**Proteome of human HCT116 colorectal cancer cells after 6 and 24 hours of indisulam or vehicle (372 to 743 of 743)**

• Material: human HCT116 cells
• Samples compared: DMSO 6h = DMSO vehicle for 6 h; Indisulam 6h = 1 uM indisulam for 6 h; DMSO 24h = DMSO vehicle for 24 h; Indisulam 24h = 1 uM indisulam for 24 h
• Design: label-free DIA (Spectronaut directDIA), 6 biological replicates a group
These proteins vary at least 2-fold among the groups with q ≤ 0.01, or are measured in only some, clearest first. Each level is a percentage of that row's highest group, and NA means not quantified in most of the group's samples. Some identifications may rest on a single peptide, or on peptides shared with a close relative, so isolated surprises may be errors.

Gene	DMSO 6h	Indisulam 6h	DMSO 24h	Indisulam 24h
LGALS8	100	85	51	46
METTL15	44	66	43	100
USP33	100	47	43	23
SLBP	82	100	47	82
HSBP1	88	100	39	87
FZD6	67	96	100	30
ENO3	100	47	19	16
SUGP1	100	83	91	50
GPATCH2	27	88	66	100
REX1BD	100	69	35	26
TUBA1C	100	55	41	43
PLAAT3	90	100	37	27
HPSE	100	63	44	24
KIAA0930	23	59	69	100
WLS	100	79	16	NA
TRAPPC4	100	79	74	45
CCDC9	47	71	72	100
TGS1	100	64	49	37
KCTD3	100	50	51	22
MPZL2	100	61	49	26
PPIL2	100	74	73	37
TMEM38B	45	66	72	100
NDUFS8	38	72	100	100
FAM111A	100	74	44	32
ADAM17	66	72	100	48
ZZZ3	NA	100	46	81
ANKRD39	100	85	21	22
PHF3	49	61	74	100
DOCK1	34	48	72	100
PTMA	35	64	69	100
RAD54B	100	81	49	45
GUF1	100	61	87	42
SRCAP	100	74	84	35
SRSF5	100	76	62	44
CENPH	100	83	80	31
GGCX	100	77	58	37
TMEM237	39	59	74	100
DAGLB	90	60	100	39
RBM19	45	63	60	100
SNRPE	100	62	52	41
NCAPD3	100	88	76	42
KIAA1143	42	72	61	100
SMAD5	100	91	43	50
CD164	32	60	72	100
ARHGEF5	33	76	64	100
TMEM230	99	100	56	42
TRAPPC13	100	73	71	42
DTX3L	100	95	52	42
CHMP3	100	83	71	43
MICU1	46	74	72	100
COPRS	100	39	36	21
BOD1	61	81	24	100
HNRNPA1L2	38	64	61	100
CHMP4B	49	72	66	100
CDC25C	43	71	100	33
ANAPC4	100	79	83	48
TSPAN3	100	84	27	34
USP13	100	91	74	43
EXO1	45	100	26	63
ISOC2	100	56	53	22
TSR3	100	98	50	40
KHNYN	100	39	21	14
RIOK3	96	75	100	43
DTL	82	100	42	37
USP34	100	46	53	29
ALKBH3	100	53	33	NA
FTL	35	32	100	87
OSGEPL1	100	79	90	28
PHLDB1	100	83	73	34
TAOK2	39	57	43	100
URM1	100	66	52	39
SERPINB6	60	39	100	89
RGPD5	100	61	81	37
NDUFAB1	100	79	29	60
GJB3	56	100	37	17
C15orf40	90	69	100	41
SIKE1	100	59	73	39
DGKI/DGKZ	100	44	60	22
WDR54	100	81	53	28
UCKL1	100	96	74	48
ANKRD54	100	67	69	43
HMGN2/HMGN3	26	52	67	100
EREG	60	59	100	48
IRF6	30	57	65	100
YIF1B	100	51	25	28
HAUS1	100	81	67	49
FANCA	100	92	65	32
SMAD3	56	100	38	50
TBP	100	69	73	48
ZNF121	96	100	41	56
UBE2V2	43	62	71	100
STAMBPL1	96	81	100	25
CHST14	69	100	41	73
FRMD8	100	78	86	45
PLSCR1	93	77	100	46
CTDSP1	100	77	98	45
MAD2L1BP	100	62	51	42
CDK5RAP1	100	72	58	38
CLK1	36	74	32	100
APPL2	100	76	77	32
JUN	72	100	88	28
TICAM1	39	90	49	100
STXBP4	73	100	59	36
KANK2	100	98	66	38
KDM3A	41	32	46	100
ZDHHC6	100	69	50	38
ETNK1	55	100	31	71
TFCP2	100	68	73	50
CEP43	100	90	94	45
GPATCH8	46	71	75	100
POLR3E	100	76	46	28
SIN3B	100	72	49	43
FADS1	100	80	54	44
TXNL4B	27	100	67	97
FASTKD1	100	73	73	37
APOBEC3B	100	71	43	45
PGK2	100	53	24	26
AKAP17A	43	64	68	100
PREPL	100	85	81	44
NDUFB6	100	55	39	33
COX19	88	65	100	50
MRS2	87	89	100	39
COX8A	36	74	60	100
CLNS1A	100	92	66	47
NISCH	100	59	69	35
JMJD1C	100	67	71	37
WDR41	90	87	100	45
RTF2	65	100	48	49
NKTR	44	52	60	100
TRPC4AP	95	100	35	40
LCN2	67	100	29	NA
C19orf53	29	78	59	100
ACTR6	100	80	45	53
EPDR1	100	78	70	49
ARID4B	44	69	62	100
RAB3B	37	53	89	100
POLR2K	100	56	42	31
PSEN1/PSEN2	36	67	81	100
MID1IP1	100	94	65	45
LAGE3	28	76	92	100
TSC2	32	100	62	75
ISG20L2	100	85	89	45
SNRNP48	100	79	56	31
THEM4	100	89	83	38
DCTN5	40	70	57	100
RNF4	55	100	32	92
SLC35B1	100	95	28	33
TOR3A	100	78	65	47
CDCA3	100	89	34	35
CCNE1	52	100	33	58
MTRF1L	100	68	87	44
IFT74	100	66	80	42
AFTPH	83	66	100	41
HOXB4	85	100	38	62
TMEM30A	100	67	71	40
RNF187	94	100	47	31
H2BC26	100	72	76	35
IMUP	100	56	39	35
FAM204A	92	100	42	47
NT5C	42	67	84	100
SAP130	49	67	100	99
METTL21A	30	72	63	100
NBEAL2	100	37	22	20
MICU2	100	97	29	36
GTF2H1	100	77	97	45
SNX8	100	81	54	45
CCNA2	96	100	48	57
OBSCN	45	57	76	100
PANK1/PANK2/PANK3	100	99	79	42
MINDY3	73	72	100	36
MBD1	47	75	67	100
MAP3K9/MAP3K10/MAP3K11/…	100	70	52	25
S100A6	46	67	66	100
DHRS2	38	36	100	62
PKMYT1	100	80	59	35
ACAD10	43	100	98	97
GTF2H5	100	81	68	48
IGSF8	50	42	100	99
RABEP2	47	70	66	100
LRATD2	45	76	75	100
SBF1	47	82	66	100
ATP6V0A2	100	80	68	34
ROMO1	93	100	52	34
USF2	100	36	31	23
FADS3	84	100	71	43
GFER	100	70	35	32
NTAQ1	60	65	45	100
MLKL	100	78	56	42
GHITM	37	67	72	100
PTBP2	77	31	47	100
INPP5K	100	67	48	37
XRCC3	100	69	64	36
FARP2	100	52	39	36
TRPT1	67	72	100	47
C6orf47	46	79	74	100
SELENOS	64	100	49	47
IFT27	83	82	100	46
STX16	100	68	70	31
PRKAB1	100	58	60	43
SMAP2	100	75	97	44
UNC93B1	35	100	81	97
RRP8	89	77	100	48
MUTYH	84	100	56	24
TRIM11	100	86	37	39
CYP20A1	100	75	49	31
IGSF3	24	29	64	100
HMCES	100	94	50	89
TMEM115	49	66	59	100
SLC35A4	100	76	50	48
PIKFYVE	100	64	73	42
PRR14L/PRR14	100	49	71	32
RPP25L	100	78	52	36
BLOC1S4	83	100	46	75
RHBDF2	100	52	32	29
FKBP7	50	53	42	100
RPUSD3	74	65	100	47
USP32	100	75	61	41
NEBL/NEB	39	86	60	100
GINS2	83	100	88	43
ABRACL	100	82	37	38
EXT2	69	100	34	84
MTMR14	100	87	57	39
CXXC1	50	62	72	100
LRRC42	100	75	86	37
TRAM1	37	79	63	100
PLCD1	64	75	100	28
AGTRAP	100	84	40	37
GNB1L	51	66	47	100
CDC45	94	100	97	47
PHC3	49	66	77	100
NBN	100	73	79	41
KITLG	76	93	44	100
INIP	100	87	71	36
AKT2	35	100	59	84
STEAP1	40	90	69	100
CNKSR1	100	73	63	44
GCAT	34	77	100	62
GHDC	100	90	62	37
SQLE	100	74	47	62
GPCPD1	87	89	100	36
OSBPL6	100	91	93	44
KLHL36	100	70	47	62
CCNYL1	98	87	100	45
PLD2	100	82	71	46
OSBPL2	40	87	78	100
KLF5	78	100	39	77
MDM4	100	58	42	33
ANAPC16	56	100	70	37
GSTCD	45	68	100	77
S100P	100	85	54	45
TTF2	100	80	43	35
RNF220	100	73	50	57
BCKDHB	100	68	70	40
ILRUN	100	77	59	44
CHD3	100	70	43	54
EP400	100	76	57	32
MROH1	100	79	72	49
HELZ	100	43	92	39
DHRS3	100	48	80	38
POLR2F	31	84	91	100
DOCK6	100	95	92	40
AGPAT4	100	99	72	39
E2F3	78	100	33	38
DSN1	100	64	85	47
TOR1B	100	69	57	43
TRMT11	100	79	65	43
SFT2D2	48	77	70	100
REEP4	100	81	62	40
CIT	61	92	100	35
SYNJ2	100	84	68	46
MRPL33	100	71	79	40
CDC7	92	100	48	92
FARP1	100	66	47	32
CD99	43	63	69	100
KDF1	100	80	83	37
TNFRSF10A	76	100	69	40
TSPAN6	49	64	81	100
DCAF16	100	64	60	41
CD82	48	73	79	100
SLC38A5	47	49	100	82
NUBPL	48	75	76	100
HJURP	56	30	100	47
PGS1	100	74	41	42
RCOR3	44	78	66	100
PEX3	100	77	100	45
PBX1/PBX2	36	76	100	97
SAP30	100	75	68	37
PPP2R2D	61	59	46	100
ERCC6	88	80	100	32
ELP6	100	59	60	44
VPS37B	49	79	83	100
IFNGR1	100	77	32	44
TARS2	100	81	90	42
MBP	95	100	43	35
MT-ND3	47	70	100	94
RBSN	100	65	84	49
EEF1AKMT4/EEF1AKMT4-ECE2	100	52	43	50
LARGE2	34	73	63	100
BORCS5	48	72	75	100
TTK	100	69	35	32
BSDC1	100	90	41	40
ITPRIP	43	45	73	100
HSD17B7	100	77	93	47
SUPT20H	50	64	70	100
RBPJ	49	60	100	94
ORAI1	38	59	59	100
P3H4	100	81	51	38
ARMH3	100	82	100	46
HS2ST1	44	78	100	85
Q6ZSR9	100	80	98	48
RNF138	70	100	48	51
FLVCR1	75	42	100	38
JAK1	82	100	39	43
AURKA	100	86	44	53
EBP	39	60	61	100
AUH	35	67	97	100
CDH3	100	72	86	49
CDKN2AIPNL	50	80	70	100
TOP3A	89	75	100	49
CHCHD6	47	100	83	87
PAPOLG	44	98	64	100
NDUFB7	44	61	84	100
NFIA	43	70	75	100
UBR3	96	100	61	41
XPO6	100	91	91	44
VARS2	100	68	86	47
PITPNM1	74	100	53	39
TMEM258	49	59	93	100
RUSC1	100	66	70	43
PNKD	100	72	74	38
GALNT6	100	83	81	42
RABGEF1	100	80	67	46
POGLUT2	100	61	42	47
FXYD5	100	62	57	41
CNOT8	100	99	62	47
TP53BP2	100	92	37	45
IPO13	88	100	90	45
RASA3	100	82	55	46
CHM	100	78	73	40
USE1	83	98	100	49
RABGAP1	100	82	72	49
NARF	86	100	71	41
ETV3	74	100	49	77
MSMO1	51	55	48	100
WDR83	62	67	48	100
N4BP1	48	45	79	100
TAF5L	91	100	46	39
DHTKD1	47	72	85	100
SLC25A36	44	66	59	100
NCOA3	95	100	70	50
BEND3	100	75	60	49
COL18A1	100	100	47	57
CSNK1E	85	100	46	80
ZFC3H1	82	73	100	45
ARHGEF10L	100	86	48	43
CCNC	47	78	75	100
NUS1	42	100	60	88
UBAC1	89	98	100	44
ZNF346	50	79	100	78
PUS7L	65	86	100	45
TP53RK	100	71	62	43
SIPA1L3	100	86	69	43
TUT1	91	100	44	54
NFIL3	63	46	100	81
MSL1	45	69	68	100
MDP1	91	81	100	50
MLLT1	100	68	53	50
CASKIN2	100	73	66	47
DAP	63	46	83	100
MICAL2	93	100	68	47
FBXL12	100	87	58	48
ZFYVE16	100	90	65	49